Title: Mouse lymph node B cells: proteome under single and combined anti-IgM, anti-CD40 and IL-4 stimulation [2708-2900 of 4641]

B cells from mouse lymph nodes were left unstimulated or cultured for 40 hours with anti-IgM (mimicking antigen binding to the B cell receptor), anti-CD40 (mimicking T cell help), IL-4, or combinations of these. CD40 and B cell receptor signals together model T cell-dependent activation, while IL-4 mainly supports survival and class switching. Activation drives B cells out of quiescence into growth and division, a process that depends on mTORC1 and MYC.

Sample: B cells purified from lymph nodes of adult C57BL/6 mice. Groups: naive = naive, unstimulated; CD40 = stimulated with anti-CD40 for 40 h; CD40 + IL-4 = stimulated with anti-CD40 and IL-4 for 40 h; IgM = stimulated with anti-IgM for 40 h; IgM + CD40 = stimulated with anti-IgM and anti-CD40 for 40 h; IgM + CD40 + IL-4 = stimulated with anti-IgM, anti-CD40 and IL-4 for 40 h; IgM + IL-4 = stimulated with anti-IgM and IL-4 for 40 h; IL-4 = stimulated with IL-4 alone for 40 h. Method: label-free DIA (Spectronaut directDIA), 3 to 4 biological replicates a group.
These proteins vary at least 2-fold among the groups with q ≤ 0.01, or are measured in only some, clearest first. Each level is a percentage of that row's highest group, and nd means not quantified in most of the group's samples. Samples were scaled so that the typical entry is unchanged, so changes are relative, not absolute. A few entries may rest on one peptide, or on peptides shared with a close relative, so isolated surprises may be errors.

gene_name	accession	protein_name	naive	CD40	CD40 + IL-4	IgM	IgM + CD40	IgM + CD40 + IL-4	IgM + IL-4	IL-4
Snapin	Q9Z266	SNARE-associated protein Snapin	90	38	73	85	79	72	69	100
Eif4e3	Q9DBB5	Eukaryotic translation initiation factor 4E type 3	nd	78	74	nd	30	39	31	100
Tra2b	P62996	Transformer-2 protein homolog beta	100	72	44	60	61	51	43	51
Snx18	Q91ZR2	Sorting nexin-18	35	100	61	75	83	32	36	42
Zrsr2	Q62377	U2 small nuclear ribonucleoprotein auxiliary factor 35 kDa subunit-related protein 2	22	28	81	25	28	46	72	100
Exog	Q8C163	Nuclease EXOG, mitochondrial	100	77	51	49	45	36	39	67
Ddx11	Q6AXC6	ATP-dependent DNA helicase DDX11	nd	nd	51	29	68	99	100	nd
Itgav	P43406	Integrin alpha-V	nd	47	80	36	34	76	77	100
Prag1	Q571I4	Inactive tyrosine-protein kinase PRAG1	26	nd	100	nd	nd	58	64	54
Nsd1	O88491	Histone-lysine N-methyltransferase, H3 lysine-36 specific	22	46	92	52	64	78	100	51
Aak1	Q3UHJ0	AP2-associated protein kinase 1	87	100	63	55	49	45	52	79
Rcc2	Q8BK67	Protein RCC2	100	73	51	67	78	54	49	56
Pdap1	Q3UHX2	28 kDa heat- and acid-stable phosphoprotein	46	72	64	100	99	97	77	44
H2-Q8	P14430	H-2 class I histocompatibility antigen, Q8 alpha chain	30	55	89	57	100	57	56	50
Ciita	P79621	MHC class II transactivator	71	nd	75	nd	nd	30	66	100
Ngly1	Q9JI78	Peptide-N(4)-(N-acetyl-beta-glucosaminyl)asparagine amidase	100	98	53	48	33	39	50	82
Psd4	Q8BLR5	PH and SEC7 domain-containing protein 4	100	90	62	59	48	51	62	92
Mcrs1	Q99L90	Microspherule protein 1	100	55	80	40	34	50	64	79
Rnaset2a/Rnaset2b	C0HKG5	Ribonuclease T2-A	47	33	87	92	85	79	100	75
Atp7a	Q64430	Copper-transporting ATPase 1	nd	11	100	21	64	20	58	76
Nfatc2ip	O09130	NFATC2-interacting protein	100	67	42	50	52	38	39	48
Pbxip1	Q3TVI8	Pre-B-cell leukemia transcription factor-interacting protein 1	100	45	39	34	26	23	29	91
Dhx58	Q99J87	ATP-dependent RNA helicase DHX58	100	54	71	28	43	43	37	93
Dph5	Q9CWQ0	Diphthine methyl ester synthase	33	60	86	85	99	100	82	79
Scml4	Q80VG1	Sex comb on midleg-like protein 4	100	17	nd	nd	nd	nd	nd	nd
Vps13a	Q5H8C4	Intermembrane lipid transfer protein VPS13A	35	60	100	76	82	87	91	58
Rab11fip1	Q9D620	Rab11 family-interacting protein 1	25	33	74	87	80	76	100	50
Xrcc6	P23475	X-ray repair cross-complementing protein 6	8	100	28	32	29	17	23	41
Raet1b	O08603	Retinoic acid early-inducible protein 1-beta	nd	nd	38	nd	nd	24	30	100
Atp2a2	O55143	Sarcoplasmic/endoplasmic reticulum calcium ATPase 2	44	68	87	92	100	96	80	69
Med31	Q9CXU1	Mediator of RNA polymerase II transcription subunit 31	nd	25	71	86	100	95	77	26
Cers6	Q8C172	Ceramide synthase 6	nd	19	72	71	100	75	85	20
Mrpl11	Q9CQF0	Large ribosomal subunit protein uL11m	44	64	80	93	100	95	92	63
Mrpl1	Q99N96	Large ribosomal subunit protein uL1m	36	62	61	92	100	85	69	46
Irf8	P23611	Interferon regulatory factor 8	34	59	76	57	100	96	97	73
Nrbp1	Q99J45	Nuclear receptor-binding protein	100	99	52	61	49	49	48	79
Cry1	P97784	Cryptochrome-1	nd	25	66	56	70	83	100	29
Usf1	Q61069	Upstream stimulatory factor 1	100	79	50	34	40	37	38	59
Gemin7	Q9CWY4	Gem-associated protein 7	nd	27	100	11	39	64	80	50
Myo1d	Q5SYD0	Unconventional myosin-Id	100	98	56	76	77	49	37	56
Dnajc30	P59041	DnaJ homolog subfamily C member 30, mitochondrial	100	41	18	nd	44	48	14	17
Ankfy1	Q810B6	Rabankyrin-5	100	78	43	63	64	47	39	59
Wee1	P47810	Wee1-like protein kinase	nd	18	75	100	86	50	67	40
Stat2	Q9WVL2	Signal transducer and activator of transcription 2	73	57	65	34	51	39	34	100
Orc5	Q9WUV0	Origin recognition complex subunit 5	29	33	73	75	100	95	94	45
Foxp4	Q9DBY0	Forkhead box protein P4	nd	65	63	82	80	91	100	46
Eif4e2	Q8BMB3	Eukaryotic translation initiation factor 4E type 2	35	63	49	97	100	85	72	44
Pih1d1	Q9CQJ2	PIH1 domain-containing protein 1	32	55	73	86	87	96	100	63
Arfgap1	Q9EPJ9	ADP-ribosylation factor GTPase-activating protein 1	75	81	37	100	85	66	51	43
As3mt	Q91WU5	Arsenite methyltransferase	63	68	75	36	30	25	41	100
Tuba4a	P68368	Tubulin alpha-4A chain	100	68	29	55	50	35	26	41
Dgkz	Q80UP3	Diacylglycerol kinase zeta	100	82	44	73	42	42	67	82
S100pbp	Q9D5K4	S100P-binding protein	nd	nd	51	15	nd	43	100	31
Psmb7	P70195	Proteasome subunit beta type-7	41	65	63	96	96	100	87	53
Phax	Q9JJT9	Phosphorylated adapter RNA export protein	35	70	84	97	100	96	81	66
Atp5f1d	Q9D3D9	ATP synthase F(1) complex subunit delta, mitochondrial	41	100	41	94	92	81	78	29
Ccdc86	Q9JJ89	Coiled-coil domain-containing protein 86	38	88	97	88	100	86	82	66
Tgfbrap1	Q3UR70	Transforming growth factor-beta receptor-associated protein 1	100	54	23	20	20	25	27	47
Ecd	Q9CS74	Protein ecdysoneless homolog	39	62	59	83	100	83	82	43
Sephs1	Q8BH69	Selenide, water dikinase 1	100	67	42	45	48	44	42	50
Mbd4	Q9Z2D7	Methyl-CpG-binding domain protein 4	100	36	27	12	7	12	7	24
Cct5	P80316	T-complex protein 1 subunit epsilon	49	61	81	91	100	100	95	65
Agpat2	Q8K3K7	1-acyl-sn-glycerol-3-phosphate acyltransferase beta	100	18	29	nd	nd	13	nd	15
Clk4	O35493	Dual specificity protein kinase CLK4	43	11	34	17	46	100	50	42
Pms2	P54279	Mismatch repair endonuclease PMS2	nd	42	74	93	94	100	97	43
Neurl2	Q9D0S4	Neuralized-like protein 2	nd	nd	76	nd	nd	100	82	15
Tsn	Q62348	Translin	83	100	50	62	54	51	46	67
Slx4	Q6P1D7	Structure-specific endonuclease subunit SLX4	23	22	79	25	28	53	100	85
Hnrnpab	Q99020	Heterogeneous nuclear ribonucleoprotein A/B	54	65	55	88	100	81	65	47
Nfkbid	Q2TB02	NF-kappa-B inhibitor delta	20	42	15	100	74	39	68	24
Prrc2c	Q3TLH4	Protein PRRC2C	44	78	92	91	88	95	100	87
Mterf4	Q8BVN4	Transcription termination factor 4, mitochondrial	25	29	91	70	99	100	95	54
Mrpl19	Q9D338	Large ribosomal subunit protein bL19m	41	55	96	78	84	88	100	83
Wdr18	Q4VBE8	WD repeat-containing protein 18	55	80	65	88	100	89	73	48
Zbed5	B2RPU8	B2Coiled-coil-helix-coiled-coil-helix domain containing 2-like	49	76	100	43	58	97	90	87
Aggf1	Q7TN31	Angiogenic factor with G patch and FHA domains 1	24	45	74	67	100	91	90	38
Rab43	Q8CG50	Ras-related protein Rab-43	61	85	45	100	77	31	43	81
Rps15a	P62245	Small ribosomal subunit protein uS8	40	65	76	93	100	94	78	63
Ormdl2	Q9CQZ0	ORM1-like protein 2	31	92	90	100	77	83	83	74
C2cd2l	Q80X80	Phospholipid transfer protein C2CD2L	51	47	100	22	16	24	46	79
Rpa1	Q8VEE4	Replication protein A 70 kDa DNA-binding subunit	49	64	57	100	93	80	67	46
Yrdc	Q3U5F4	Threonylcarbamoyl-AMP synthase	31	50	65	58	92	98	100	39
Agpat1	O35083	1-acyl-sn-glycerol-3-phosphate acyltransferase alpha	100	89	47	39	31	36	30	70
Mrpl23	O35972	Large ribosomal subunit protein uL23m	41	67	94	87	98	100	99	68
Mideas	E9Q2I4	E9Q2Mitotic deacetylase associated SANT domain protein	71	55	68	28	19	31	44	100
Arhgap1	Q5FWK3	Rho GTPase-activating protein 1	88	78	71	58	47	54	70	100
Kdm4a	Q8BW72	Lysine-specific demethylase 4A	32	28	100	33	58	82	83	46
Nenf	Q9CQ45	Neudesin	20	30	59	71	70	100	93	56
Wiz	O88286	Protein Wiz	45	54	99	55	59	80	100	77
Dnajc24	Q91ZF0	DnaJ homolog subfamily C member 24	27	55	53	97	93	100	81	32
Card6	E9PWH2	E9Caspase recruitment domain family, member 6	100	54	24	42	32	23	37	56
Papolg	Q6PCL9	Poly(A) polymerase gamma	30	44	51	91	90	97	100	56
Ice1	E9Q286	Little elongation complex subunit 1	24	14	100	30	57	72	72	46
P04945	P04945	Ig kappa chain V-VI region NQ2-6.1	100	94	66	64	70	32	33	70
Ccar2	Q8VDP4	Cell cycle and apoptosis regulator protein 2	100	81	58	53	55	47	46	68
Tmem256	Q5F285	Transmembrane protein 256	20	52	47	91	100	87	60	31
Eif3k	Q9DBZ5	Eukaryotic translation initiation factor 3 subunit K	40	59	67	93	95	100	86	53
Gcn1	E9PVA8	Stalled ribosome sensor GCN1	47	64	78	95	100	96	91	66
Aamdc	Q8R0P4	Mth938 domain-containing protein	100	83	53	51	44	34	38	72
Ggps1	Q9WTN0	Geranylgeranyl pyrophosphate synthase	100	81	42	38	36	33	32	54
Cdk13	Q69ZA1	Cyclin-dependent kinase 13	100	70	72	50	46	56	67	78
Mrpl44	Q9CY73	Large ribosomal subunit protein mL44	33	62	73	88	100	86	84	53
Nsun5	Q8K4F6	28S rRNA (cytosine-C(5))-methyltransferase	47	61	70	88	100	88	70	48
Lad1	P57016	Ladinin-1	nd	nd	86	34	41	97	100	13
Cd70	O55237	CD70 antigen	nd	nd	nd	18	100	nd	nd	nd
Parp14	Q2EMV9	Protein mono-ADP-ribosyltransferase PARP14	59	68	100	41	85	82	79	90
Pfkfb3	A2AUP1	A26-phosphofructo-2-kinase/fructose-2,6-biphosphatase 3	49	43	50	88	72	81	100	49
Zdhhc13	Q9CWU2	Palmitoyltransferase ZDHHC13	35	61	77	100	89	87	95	76
Mrpl53	Q9D1H8	Large ribosomal subunit protein mL53	37	55	64	91	100	87	65	48
Phc3	Q8CHP6	Polyhomeotic-like protein 3	100	87	63	35	23	38	48	91
Chaf1b	Q9D0N7	Chromatin assembly factor 1 subunit B	nd	10	100	56	54	73	81	17
Fkbp4	P30416	Peptidyl-prolyl cis-trans isomerase FKBP4	39	66	70	97	100	98	86	59
Utp23	Q9CX11	rRNA-processing protein UTP23 homolog	100	59	45	42	42	42	39	62
Pstpip1	P97814	Proline-serine-threonine phosphatase-interacting protein 1	68	100	46	37	33	29	32	85
Mettl14	Q3UIK4	N(6)-adenosine-methyltransferase non-catalytic subunit METTL14	100	48	37	35	37	32	33	49
Abcf1	Q6P542	ATP-binding cassette sub-family F member 1	48	70	85	86	87	94	100	84
Ddx49	Q4FZF3	Probable ATP-dependent RNA helicase DDX49	39	51	100	76	91	89	94	50
Scamp3	O35609	Secretory carrier-associated membrane protein 3	100	96	59	58	49	46	47	86
Ldlrap1	Q8C142	Low density lipoprotein receptor adapter protein 1	53	6	47	100	62	76	62	56
Cnbp	P53996	CCHC-type zinc finger nucleic acid binding protein	36	72	78	94	100	93	85	62
Ppa2	Q91VM9	Inorganic pyrophosphatase 2, mitochondrial	100	87	44	62	52	47	43	65
Elp3	Q9CZX0	Elongator complex protein 3	49	68	58	88	100	85	73	59
Stk3	Q9JI10	Serine/threonine-protein kinase 3	100	84	54	53	47	42	47	77
Mindy2	Q6PDI6	Ubiquitin carboxyl-terminal hydrolase MINDY-2	56	100	62	44	34	48	49	82
Hic2	Q9JLZ6	Hypermethylated in cancer 2 protein	26	63	100	86	89	78	74	55
Nt5c2	Q3V1L4	Cytosolic purine 5'-nucleotidase	44	72	71	100	90	67	64	66
Il12rb1	Q60837	Interleukin-12 receptor subunit beta-1	nd	nd	100	nd	30	97	99	38
Ankrd46	Q8BTZ5	Ankyrin repeat domain-containing protein 46	28	37	75	46	72	100	98	33
Arpc4	P59999	Actin-related protein 2/3 complex subunit 4	100	83	57	59	55	46	43	89
Crkl	P47941	Crk-like protein	100	75	51	56	56	47	45	55
Hprt1	P00493	Hypoxanthine-guanine phosphoribosyltransferase	46	57	56	86	100	75	65	39
Rpl9	P51410	Large ribosomal subunit protein uL6	41	69	65	100	100	97	86	63
Cenpq	Q9CPQ5	Centromere protein Q	26	39	72	53	53	81	100	45
Dicer1	Q8R418	Endoribonuclease Dicer	37	61	82	92	95	100	98	81
Htra2	Q9JIY5	Serine protease HTRA2, mitochondrial	100	86	59	72	76	59	44	53
Prpf38b	Q80SY5	Pre-mRNA-splicing factor 38B	100	64	55	46	42	48	52	66
Mapk7	Q9WVS8	Mitogen-activated protein kinase 7	53	71	70	28	25	69	64	100
Cntrob	Q8CB62	Centrobin	100	65	68	26	13	35	34	81
Pura	P42669	Transcriptional activator protein Pur-alpha	79	100	54	59	53	46	50	80
Rnase6	Q9D244	Ribonuclease K6	61	100	78	57	40	27	54	82
Slc25a4	P48962	ADP/ATP translocase 1	74	85	61	89	100	74	53	46
Aurkaip1	Q9DCJ7	Small ribosomal subunit protein mS38	32	nd	88	88	79	89	100	74
Ppm1e	Q80TL0	Protein phosphatase 1E	52	21	22	100	50	37	48	72
Carmil1	Q6EDY6	F-actin-uncapping protein LRRC16A	19	46	100	31	22	70	79	64
Rps5	P97461	Small ribosomal subunit protein uS7	42	66	82	100	100	94	89	76
Ccdc50	Q810U5	Coiled-coil domain-containing protein 50	35	54	48	68	75	91	100	58
Cabin1	B9EKC5	B9Calcineurin binding protein 1	49	26	100	19	28	52	82	64
Grwd1	Q810D6	Glutamate-rich WD repeat-containing protein 1	27	56	77	77	100	81	67	35
Rps12	P63323	Small ribosomal subunit protein eS12	39	65	67	96	100	89	82	62
Pbx2	O35984	Pre-B-cell leukemia transcription factor 2	100	74	53	32	28	38	36	68
Mrps11	Q9DCA2	Small ribosomal subunit protein uS11m	44	65	81	100	99	94	82	63
Papss1	Q60967	Bifunctional 3'-phosphoadenosine 5'-phosphosulfate synthase 1	100	64	50	43	39	47	53	62
Polr3d	Q91WD1	DNA-directed RNA polymerase III subunit RPC4	37	75	63	76	100	78	67	49
Bora	Q8BS90	Protein aurora borealis	nd	nd	80	15	62	100	88	nd
Hspe1	Q64433	10 kDa heat shock protein, mitochondrial	43	62	64	92	100	94	68	48
Tbc1d9b	Q5SVR0	TBC1 domain family member 9B	100	60	35	32	34	35	41	53
Igkv9-120	P01639	Immunoglobulin kappa chain variable 9-120	100	68	46	43	39	29	28	48
Drg1	P32233	Developmentally-regulated GTP-binding protein 1	49	68	80	91	100	99	92	66
Cr1l	Q64735	Complement component receptor 1-like protein	58	100	63	76	57	47	50	87
Mars2	Q499X9	Methionine--tRNA ligase, mitochondrial	42	35	49	62	100	95	91	34
Cd81	P35762	CD81 antigen	67	82	53	100	95	71	55	44
Zmat1	Q3V0C1	Zinc finger matrin-type protein 1	100	12	57	nd	nd	30	37	88
Smim11	Q99J19	Small integral membrane protein 11	76	100	42	30	39	21	19	30
Oard1	Q8R5F3	ADP-ribose glycohydrolase OARD1	100	87	74	49	44	56	68	84
Hsdl2	Q2TPA8	Hydroxysteroid dehydrogenase-like protein 2	83	80	81	54	52	44	55	100
Gstcd	Q5RL51	Glutathione S-transferase C-terminal domain-containing protein	25	34	89	63	100	95	90	42
Vrk1	Q80X41	Serine/threonine-protein kinase VRK1	100	80	61	57	54	52	49	67
Ermp1	Q3UVK0	Endoplasmic reticulum metallopeptidase 1	100	78	58	60	63	53	48	64
Tnk2	O54967	Activated CDC42 kinase 1	100	42	61	nd	nd	42	44	51
Runx3	Q64131	Runt-related transcription factor 3	55	58	52	79	100	62	46	34
Washc5	Q8C2E7	WASH complex subunit 5	100	65	56	43	44	45	52	75
Nbeal2	Q6ZQA0	Neurobeachin-like protein 2	100	12	61	15	26	54	58	38
Birc5	O70201	Baculoviral IAP repeat-containing protein 5	nd	nd	49	51	64	75	100	18
Med26	Q7TN02	Mediator of RNA polymerase II transcription subunit 26	37	21	53	89	89	100	99	15
Vcpkmt	Q8C436	Protein N-lysine methyltransferase METTL21D	12	17	39	43	100	42	77	26
H2-K1	P01901	H-2 class I histocompatibility antigen, K-B alpha chain	36	77	100	60	84	78	63	78
Tdrd3	Q91W18	Tudor domain-containing protein 3	30	42	94	68	79	73	100	87
Tipin	Q91WA1	TIMELESS-interacting protein	nd	26	56	100	88	63	49	20
Acp5	Q05117	Tartrate-resistant acid phosphatase type 5	100	nd	21	45	nd	38	31	39
Ptgs1	P22437	Prostaglandin G/H synthase 1	nd	nd	23	nd	nd	92	100	31
Prr12	E9PYL2	Proline-rich protein 12	100	26	40	12	6	19	20	22
Anapc2	Q8BZQ7	Anaphase-promoting complex subunit 2	65	64	67	94	100	92	82	49
Ddx39b	Q9Z1N5	Spliceosome RNA helicase Ddx39b	100	89	48	68	67	52	44	71
Atg2a	Q6P4T0	Autophagy-related protein 2 homolog A	83	55	58	33	30	31	47	100
Tmem70	Q921N7	Transmembrane protein 70, mitochondrial	nd	32	67	52	56	100	98	45
Wdr6	Q99ME2	tRNA (34-2'-O)-methyltransferase regulator WDR6	39	68	100	78	68	79	82	66
Acta2	P62737	Actin, aortic smooth muscle	80	100	51	69	60	48	40	52
Rps17	P63276	Small ribosomal subunit protein eS17	39	62	82	90	100	98	91	64
Hlx	Q61670	H2.0-like homeobox protein	nd	nd	88	nd	nd	10	9	100
Mtg1	Q8R2R6	Mitochondrial ribosome-associated GTPase 1	31	14	55	58	100	97	72	36
Ecpas	Q6PDI5	Proteasome adapter and scaffold protein ECM29	44	60	78	83	99	100	88	56
Cramp1	Q6PG95	Protein cramped-like	nd	nd	69	25	36	66	100	26
Armh3	Q6PD19	Armadillo-like helical domain-containing protein 3	94	100	52	60	50	34	44	91